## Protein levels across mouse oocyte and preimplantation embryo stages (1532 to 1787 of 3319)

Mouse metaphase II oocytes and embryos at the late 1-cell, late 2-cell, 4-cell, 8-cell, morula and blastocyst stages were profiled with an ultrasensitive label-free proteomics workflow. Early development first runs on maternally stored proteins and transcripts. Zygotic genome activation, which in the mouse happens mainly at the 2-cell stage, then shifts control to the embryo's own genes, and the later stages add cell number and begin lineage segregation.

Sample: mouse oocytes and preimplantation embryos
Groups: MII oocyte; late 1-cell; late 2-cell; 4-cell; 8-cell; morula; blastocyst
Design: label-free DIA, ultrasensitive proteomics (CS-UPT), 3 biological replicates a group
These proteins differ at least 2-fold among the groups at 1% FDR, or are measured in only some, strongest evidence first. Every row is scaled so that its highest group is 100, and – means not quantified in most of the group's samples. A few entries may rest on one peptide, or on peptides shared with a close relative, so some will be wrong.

gene name	description	MII oocyte	late 1-cell	late 2-cell	4-cell	8-cell	morula	blastocyst
Abr	Active breakpoint cluster region-related protein	100	96	89	90	75	61	38
Bri3	Membrane protein BRI3	64	87	84	100	60	49	33
Pithd1	PITH domain-containing protein 1	90	97	98	100	82	80	38
Cstf1	Cleavage stimulation factor subunit 1	45	39	37	48	49	54	100
Dusp14	Dual specificity protein phosphatase 14	99	100	78	50	28	16	36
Nbn	Nibrin	43	41	19	23	62	44	100
Riox1	Ribosomal oxygenase 1	–	–	–	100	30	44	59
Luc7l3	Luc7-like protein 3	38	30	32	32	42	51	100
Gpi	Glucose-6-phosphate isomerase	84	80	89	100	93	87	41
Ngef	Ephexin-1	100	97	88	78	66	49	30
Lig4	DNA ligase 4	100	87	81	65	56	34	23
Pmm1	Phosphomannomutase 1	–	33	14	19	37	93	100
Mbtd1	MBT domain-containing protein 1	90	100	61	51	43	31	44
Hps6	BLOC-2 complex member HPS6	79	100	91	87	71	79	29
Cops5	COP9 signalosome complex subunit 5	99	87	91	100	99	89	43
Gsn	Gelsolin	26	32	35	40	36	30	100
Pgm3	Phosphoacetylglucosamine mutase	37	31	47	73	78	100	71
Fcf1	rRNA-processing protein FCF1 homolog	–	–	–	–	38	30	100
Chchd5	Coiled-coil-helix-coiled-coil-helix domain-containing protein 5	–	–	9	–	6	17	100
Sugp1	SURP and G-patch domain-containing protein 1	21	49	34	35	43	46	100
U2af2	Splicing factor U2AF 65 kDa subunit	26	29	27	30	37	33	100
Rbpj	Recombining binding protein suppressor of hairless	–	–	–	11	19	26	100
Fkbp8	Peptidyl-prolyl cis-trans isomerase FKBP8	71	79	67	66	40	40	100
Plcd1	1-phosphatidylinositol 4,5-bisphosphate phosphodiesterase delta-1	–	–	–	–	15	48	100
Cast	Calpastatin	83	83	100	98	62	73	35
Pts	6-pyruvoyl tetrahydrobiopterin synthase	90	92	100	97	87	80	35
Srek1	Splicing regulatory glutamine/lysine-rich protein 1	35	29	31	34	49	46	100
Eif2s2	Eukaryotic translation initiation factor 2 subunit 2	44	44	53	57	74	100	94
Cldn15	Claudin-15	82	100	77	73	41	22	–
Gpbp1	Vasculin	24	35	93	100	32	22	48
Gcsh	Glycine cleavage system H protein, mitochondrial	23	25	36	51	100	97	94
Atp6v1f	V-type proton ATPase subunit F	91	80	96	100	65	57	34
Pcm1	Pericentriolar material 1 protein	86	100	40	39	43	39	57
Cdc5l	Cell division cycle 5-like protein	9	14	25	27	39	53	100
Mff	Mitochondrial fission factor	100	99	100	88	46	51	32
Cwc22	Pre-mRNA-splicing factor CWC22 homolog	41	39	100	82	96	82	92
Ndrg1	Protein NDRG1	27	41	29	–	9	–	100
Eif3f	Eukaryotic translation initiation factor 3 subunit F	33	28	30	31	53	68	100
Ralb	Ras-related protein Ral-B	29	34	28	34	41	30	100
Acsl1	Long-chain-fatty-acid--CoA ligase 1	87	88	97	100	79	76	39
Ggta1	N-acetyllactosaminide alpha-1,3-galactosyltransferase	94	100	79	84	38	17	61
Relch	RAB11-binding protein RELCH	95	100	88	93	86	72	40
Mid1	E3 ubiquitin-protein ligase Midline-1	100	85	91	80	71	49	31
Rlim	E3 ubiquitin-protein ligase RLIM	43	37	36	25	26	51	100
Rbm47	RNA-binding protein 47	–	–	–	–	27	34	100
Rrn3	RNA polymerase I-specific transcription initiation factor RRN3	26	25	44	65	87	100	67
Mcm6	DNA replication licensing factor MCM6	42	42	41	44	51	57	100
Natd1	Protein NATD1	83	100	75	66	54	54	35
Pold3	DNA polymerase delta subunit 3	61	52	31	29	38	47	100
Cul4a	Cullin-4A	100	97	77	75	69	57	34
Serpinb6	Serpin B6	37	35	33	34	40	37	100
Umps	Uridine 5'-monophosphate synthase	42	37	40	48	68	67	100
Limd1	LIM domain-containing protein 1	97	100	63	24	–	–	12
Slc27a1	Long-chain fatty acid transport protein 1	96	100	75	70	52	42	37
Rnaseh2a	Ribonuclease H2 subunit A	23	5	–	–	19	23	100
Mon1a	Vacuolar fusion protein MON1 homolog A	32	25	55	53	93	100	88
Pus7	Pseudouridylate synthase 7 homolog	32	39	38	46	62	59	100
Tfap2c	Transcription factor AP-2 gamma	–	23	–	22	54	50	100
Cdc20	Cell division cycle protein 20 homolog	33	83	82	66	93	100	98
Ube2w	Ubiquitin-conjugating enzyme E2 W	84	100	85	92	26	61	12
Epcam	Epithelial cell adhesion molecule	–	–	–	28	–	20	100
Mrpl4	Large ribosomal subunit protein uL4m	25	26	31	39	41	50	100
Amacr	Alpha-methylacyl-CoA racemase	75	81	88	93	90	100	42
Hgs	Hepatocyte growth factor-regulated tyrosine kinase substrate	41	40	45	46	50	65	100
Arid1b	AT-rich interactive domain-containing protein 1B	93	93	68	29	54	39	100
Tbc1d9b	TBC1 domain family member 9B	91	100	93	83	78	60	33
Rcl1	RNA 3'-terminal phosphate cyclase-like protein	–	–	–	18	36	43	100
Gtf2h1	General transcription factor IIH subunit 1	11	20	22	41	38	42	100
Hrob	Homologous recombination OB-fold protein	17	100	68	75	53	49	11
Ddx11	ATP-dependent DNA helicase DDX11	100	84	55	38	27	30	25
Scfd1	Sec1 family domain-containing protein 1	94	96	100	96	86	78	43
Sdc1	Syndecan-1	100	27	42	20	27	26	14
Aldh7a1	Alpha-aminoadipic semialdehyde dehydrogenase	78	82	92	100	86	86	38
Epb41l4b	Band 4.1-like protein 4B	22	19	20	12	15	15	100
Ablim2	Actin-binding LIM protein 2	42	100	37	52	30	9	27
Lsm7	U6 snRNA-associated Sm-like protein LSm7	94	83	100	94	65	81	29
Dnmt3b	DNA (cytosine-5)-methyltransferase 3B	–	–	–	–	19	41	100
Cc2d1b	Coiled-coil and C2 domain-containing protein 1B	92	95	100	99	80	65	42
Cpsf3	Cleavage and polyadenylation specificity factor subunit 3	69	57	45	38	45	56	100
Phlpp2	PH domain leucine-rich repeat-containing protein phosphatase 2	75	92	100	82	36	48	30
Smpd4	Sphingomyelin phosphodiesterase 4	34	31	33	40	56	50	100
Sirt2	NAD-dependent protein deacetylase sirtuin-2	97	99	100	100	93	69	33
Nelfe	Negative elongation factor E	16	12	26	20	39	40	100
Sptlc1	Serine palmitoyltransferase 1	73	64	31	33	36	40	100
Trmt1l	tRNA (guanine(27)-N(2))-dimethyltransferase	19	9	–	–	23	46	100
Edf1	Endothelial differentiation-related factor 1	30	40	36	44	48	85	100
Safb2	Scaffold attachment factor B2	48	39	34	40	53	77	100
Swi5	DNA repair protein SWI5 homolog	100	30	25	16	–	21	9
Camk2g	Calcium/calmodulin-dependent protein kinase type II subunit gamma	85	80	91	94	100	86	39
Tagln2	Transgelin-2	27	10	13	34	18	24	100
Rnf24	RING finger protein 24	87	67	100	56	42	22	26
Hspa2	Heat shock-related 70 kDa protein 2	83	89	100	83	93	77	38
Mix23	Protein MIX23	35	35	40	37	42	55	100
H2bc18	Histone H2B type 2-B	9	14	12	24	46	51	100
Macf1	Microtubule-actin cross-linking factor 1, isoforms 1/2/3/4	47	46	40	39	53	61	100
Mrps24	Small ribosomal subunit protein uS3m	25	24	29	24	27	61	100
Slc23a2	Solute carrier family 23 member 2	80	63	88	100	54	35	28
Dna2	DNA replication ATP-dependent helicase/nuclease DNA2	69	100	82	52	37	19	60
Taf5	Transcription initiation factor TFIID subunit 5	100	70	24	21	34	46	73
Zw10	Centromere/kinetochore protein zw10 homolog	100	90	94	96	76	66	36
Otud6b	Deubiquitinase OTUD6B	35	43	49	50	76	89	100
Cep55	Centrosomal protein of 55 kDa	81	83	100	92	74	65	38
Arfgap3	ADP-ribosylation factor GTPase-activating protein 3	67	90	100	85	73	66	33
Ttc17	Tetratricopeptide repeat protein 17	86	86	58	82	86	100	9
Mpdz	Multiple PDZ domain protein	85	100	90	92	81	66	33
Knop1	Lysine-rich nucleolar protein 1	–	–	–	9	33	42	100
Prrc2c	Protein PRRC2C	44	38	36	43	47	61	100
Fam177a1	Protein FAM177A1	100	76	70	72	41	31	48
Kansl2	KAT8 regulatory NSL complex subunit 2	21	19	–	–	–	17	100
Yipf6	Protein YIPF6	81	97	100	94	73	67	37
Cnn3	Calponin-3	86	84	79	69	45	43	100
Pop7	Ribonuclease P protein subunit p20	–	–	–	–	–	15	100
Fbxo3	F-box only protein 3	100	92	49	50	40	22	44
Dlgap4	Disks large-associated protein 4	95	87	99	100	83	66	36
Zc3h15	Zinc finger CCCH domain-containing protein 15	35	39	49	44	54	79	100
Eif3g	Eukaryotic translation initiation factor 3 subunit G	49	42	48	48	63	81	100
Lancl1	Glutathione S-transferase LANCL1	97	93	96	100	99	85	42
Mrpl16	Large ribosomal subunit protein uL16m	14	–	–	–	41	–	100
Gys1	Glycogen [starch] synthase, muscle	80	81	80	86	100	85	38
Hddc2	5'-deoxynucleotidase HDDC2	87	93	100	99	35	81	21
Gid4	Glucose-induced degradation protein 4 homolog	67	98	77	100	13	53	16
Saraf	Store-operated calcium entry-associated regulatory factor	100	94	29	24	28	38	56
Stam2	Signal transducing adapter molecule 2	31	32	36	33	50	74	100
Pde1b	Dual specificity calcium/calmodulin-dependent 3',5'-cyclic nucleotide phosphodiesterase 1B	98	100	97	83	70	–	10
Ptprf	Receptor-type tyrosine-protein phosphatase F	26	16	–	–	–	42	100
Ncbp2	Nuclear cap-binding protein subunit 2	19	–	24	32	60	81	100
Spty2d1	Protein SPT2 homolog	29	36	35	57	100	91	96
Tmem43	Transmembrane protein 43	100	90	85	78	50	39	49
Tmem245	Transmembrane protein 245	91	100	98	77	30	45	27
Nudt14	Uridine diphosphate glucose pyrophosphatase NUDT14	82	76	84	100	89	79	38
Gla	Alpha-galactosidase A	–	–	–	20	31	41	100
Il1rap	Interleukin-1 receptor accessory protein	100	70	67	53	21	–	–
Rps21	Small ribosomal subunit protein eS21	45	42	30	31	46	72	100
Ywhaq	14-3-3 protein theta	86	82	90	100	76	86	34
Eif2d	Eukaryotic translation initiation factor 2D	45	40	39	37	41	40	100
Pin1	Peptidyl-prolyl cis-trans isomerase NIMA-interacting 1	32	32	38	36	38	30	100
Mtmr3	Phosphatidylinositol-3,5-bisphosphate 3-phosphatase MTMR3	63	100	68	55	33	23	37
Stard7	StAR-related lipid transfer protein 7, mitochondrial	100	81	76	72	59	42	31
Scaf4	SR-related and CTD-associated factor 4	26	31	54	72	66	75	100
Calcoco2	Calcium-binding and coiled-coil domain-containing protein 2	–	–	17	23	36	65	100
Nol6	Nucleolar protein 6	–	–	27	–	45	49	100
Ift56	Intraflagellar transport protein 56	–	19	42	72	–	100	–
Brap	BRCA1-associated protein	100	94	80	78	63	46	32
Dnttip2	Deoxynucleotidyltransferase terminal-interacting protein 2	–	–	16	18	38	54	100
Arhgdia	Rho GDP-dissociation inhibitor 1	84	78	90	100	85	91	42
Pard3	Partitioning defective 3 homolog	77	95	100	82	55	39	68
Mrps23	Small ribosomal subunit protein mS23	25	25	19	29	33	34	100
Bcl2l10	Bcl-2-like protein 10	72	71	90	100	89	67	39
Rrm2	Ribonucleoside-diphosphate reductase subunit M2	40	35	44	45	49	76	100
Pura	Transcriptional activator protein Pur-alpha	35	32	25	37	36	41	100
Anxa5	Annexin A5	69	75	94	100	75	88	29
Snx9	Sorting nexin-9	97	88	100	99	98	72	42
Mlec	Malectin	87	79	89	100	67	47	43
Abcf1	ATP-binding cassette sub-family F member 1	45	44	49	53	81	96	100
Acox3	Peroxisomal acyl-coenzyme A oxidase 3	77	76	88	100	94	99	42
Asap1	Arf-GAP with SH3 domain, ANK repeat and PH domain-containing protein 1	86	82	100	93	58	58	21
Plod2	Procollagen-lysine,2-oxoglutarate 5-dioxygenase 2	38	37	34	29	33	29	100
Rabl3	Rab-like protein 3	60	77	85	100	81	96	29
Pigu	GPI-anchor transamidase component PIGU	99	100	84	97	73	25	42
Brca2	Breast cancer type 2 susceptibility protein homolog	82	100	91	93	66	59	35
Chid1	Chitinase domain-containing protein 1	86	100	35	20	–	–	41
Fignl1	Fidgetin-like protein 1	100	96	35	18	25	18	55
Nrbf2	Nuclear receptor-binding factor 2	92	100	91	98	70	49	40
Shmt1	Serine hydroxymethyltransferase, cytosolic	35	35	48	67	77	79	100
Cul1	Cullin-1	94	81	95	94	100	89	35
Ube2h	Ubiquitin-conjugating enzyme E2 H	100	70	64	69	39	34	34
Diaph1	Protein diaphanous homolog 1	91	90	99	100	87	80	44
Ptgis	Prostacyclin synthase	91	86	86	100	71	53	35
Akr1b7	Aldo-keto reductase family 1 member B7	25	50	42	64	49	61	100
Dhrs1	Dehydrogenase/reductase SDR family member 1	100	93	64	70	58	60	36
Smg7	Nonsense-mediated mRNA decay factor SMG7	28	–	–	–	63	79	100
Cab39	Calcium-binding protein 39	44	30	42	55	75	100	80
Gcnt4	Beta-1,3-galactosyl-O-glycosyl-glycoprotein beta-1,6-N-acetylglucosaminyltransferase 4	98	100	93	92	66	45	29
Stk35	Serine/threonine-protein kinase 35	100	72	30	25	18	22	22
Meaf6	Chromatin modification-related protein MEAF6	33	–	–	–	24	33	100
Nhp2	H/ACA ribonucleoprotein complex subunit 2	27	37	32	48	6	100	9
Sap30bp	SAP30-binding protein	29	22	28	31	43	33	100
Vamp4	Vesicle-associated membrane protein 4	82	85	100	82	53	48	30
P3h1	Prolyl 3-hydroxylase 1	100	76	62	52	47	–	30
Rpusd2	Pseudouridylate synthase RPUSD2	–	–	–	13	54	56	100
Oog3	Oogenesin-3	50	67	100	34	11	–	52
Gga3	ADP-ribosylation factor-binding protein GGA3	97	100	99	82	62	63	42
Mettl15	12S rRNA N(4)-cytidine methyltransferase METTL15	100	81	51	32	–	13	28
Gdi2	Rab GDP dissociation inhibitor beta	80	87	89	100	80	87	38
Ezh2	Histone-lysine N-methyltransferase EZH2	44	40	34	38	54	52	100
Rbm26	RNA-binding protein 26	53	58	37	34	46	47	100
Wfs1	Wolframin	82	100	97	82	46	40	26
Nlrp5	NACHT, LRR and PYD domains-containing protein 5	81	67	81	83	100	79	29
Pcyt1a	Choline-phosphate cytidylyltransferase A	43	40	63	78	86	100	88
Aco1	Cytoplasmic aconitate hydratase	100	89	83	89	79	72	43
Nudt7	Peroxisomal coenzyme A diphosphatase NUDT7	85	70	90	87	100	97	27
Dbnl	Drebrin-like protein	45	43	41	42	46	54	100
Csad	Cysteine sulfinic acid decarboxylase	100	91	89	93	95	86	37
Rictor	Rapamycin-insensitive companion of mTOR	92	99	100	94	83	69	41
Znf326	DBIRD complex subunit ZNF326	–	–	–	–	6	–	100
Adpgk	ADP-dependent glucokinase	95	93	100	97	71	52	42
Kat7	Histone acetyltransferase KAT7	30	30	13	19	21	38	100
Septin8	Septin-8	–	–	13	–	–	9	100
Atp1b1	Sodium/potassium-transporting ATPase subunit beta-1	34	31	32	31	29	26	100
Itpkc	Inositol-trisphosphate 3-kinase C	–	–	14	37	48	100	29
Gapdh	Glyceraldehyde-3-phosphate dehydrogenase	89	81	87	100	96	97	38
Prpsap1	Phosphoribosyl pyrophosphate synthase-associated protein 1	–	–	18	22	60	61	100
Ints9	Integrator complex subunit 9	98	95	42	41	36	62	100
Gpat2	Glycerol-3-phosphate acyltransferase 2, mitochondrial	99	100	65	55	35	37	31
Khdc1b	KH homology domain-containing protein 1B	100	94	77	70	63	51	38
Bst2	Bone marrow stromal antigen 2	100	82	73	59	34	33	23
Trim33	E3 ubiquitin-protein ligase TRIM33	43	38	33	42	66	71	100
Hid1	Protein HID1	100	92	88	98	65	54	13
U2af1	Splicing factor U2AF 35 kDa subunit	26	28	39	34	52	49	100
Flcn	Folliculin	76	100	64	40	29	31	32
Tmem135	Transmembrane protein 135	66	78	84	90	78	100	34
Clip1	CAP-Gly domain-containing linker protein 1	100	89	95	80	65	45	31
Map2k1	Dual specificity mitogen-activated protein kinase kinase 1	79	83	93	100	90	82	45
Rps27a	Ubiquitin-ribosomal protein eS31 fusion protein	32	43	23	24	35	57	100
Irgq	Immunity-related GTPase family Q protein	–	–	29	65	81	100	54
Taldo1	Transaldolase	44	45	45	50	51	63	100
Mrps34	Small ribosomal subunit protein mS34	33	33	31	33	44	44	100
FAM120A	Constitutive coactivator of PPAR-gamma-like protein 1	20	31	–	–	30	38	100
Supt6h	Transcription elongation factor SPT6	61	50	42	47	79	85	100
Mrpl58	Large ribosomal subunit protein mL62	30	32	33	30	47	57	100
Ccnt2	Cyclin-T2	84	100	50	51	29	31	37
Adam10	Disintegrin and metalloproteinase domain-containing protein 10	100	73	69	65	53	45	48
Vamp7	Vesicle-associated membrane protein 7	83	79	86	100	80	72	41
Slc12a9	Solute carrier family 12 member 9	85	91	100	97	95	86	45
Ppil2	RING-type E3 ubiquitin-protein ligase PPIL2	29	37	23	20	33	38	100
Smc6	Structural maintenance of chromosomes protein 6	39	52	30	21	45	51	100
Fam114a2	Protein FAM114A2	81	92	99	100	93	78	34
Crk	Adapter molecule crk	72	79	93	100	73	77	36
Hsf1	Heat shock factor protein 1	74	100	71	60	24	24	36
Uchl3	Ubiquitin carboxyl-terminal hydrolase isozyme L3	86	78	85	100	83	84	39
Pnpla6	Patatin-like phospholipase domain-containing protein 6	100	92	56	56	47	24	61
Dcun1d1	DCN1-like protein 1	88	71	90	100	94	88	34
Nmt2	Glycylpeptide N-tetradecanoyltransferase 2	27	30	32	26	46	50	100
Eif1ad	Probable RNA-binding protein EIF1AD	27	20	–	33	48	46	100
Rps28	Small ribosomal subunit protein eS28	47	30	23	25	34	57	100
Pdpr	Pyruvate dehydrogenase phosphatase regulatory subunit, mitochondrial	91	100	90	89	100	82	41
Ddb1	DNA damage-binding protein 1	82	67	78	100	75	86	35
Rnf20	E3 ubiquitin-protein ligase BRE1A	91	59	30	42	56	56	100
Casc3	Protein CASC3	35	39	47	68	52	79	100
Hip1r	Huntingtin-interacting protein 1-related protein	100	96	92	79	74	58	40
Polb	DNA polymerase beta	15	46	16	10	53	100	40
Pbk	Lymphokine-activated killer T-cell-originated protein kinase	34	45	49	53	63	100	70
Polr1g	DNA-directed RNA polymerase I subunit RPA34	81	14	36	41	50	62	100
Cbl	E3 ubiquitin-protein ligase CBL	48	24	50	59	76	87	100
Rhbdd1	Rhomboid-related protein 4	91	100	86	65	37	32	24
Chp1	Calcineurin B homologous protein 1	48	32	35	37	35	35	100
Ppm1f	Protein phosphatase 1F	77	100	87	88	79	78	34
Dnm1l	Dynamin-1-like protein	81	80	95	100	94	94	43
Aldh3a2	Aldehyde dehydrogenase family 3 member A2	100	93	97	95	58	53	37
Snx6	Sorting nexin-6	24	–	18	–	19	25	100
Npm2	Nucleoplasmin-2	83	83	89	100	76	83	36
Adprh	ADP-ribosylhydrolase ARH1	94	76	89	100	82	81	33
Bicd2	Protein bicaudal D homolog 2	100	88	82	59	34	27	32
Zwint	Outer kinetochore KNL1 complex subunit ZWINT	41	–	–	14	49	39	100
Pitpnb	Phosphatidylinositol transfer protein beta isoform	35	39	45	47	69	100	74
Ctnna2	Catenin alpha-2	33	35	37	48	20	42	100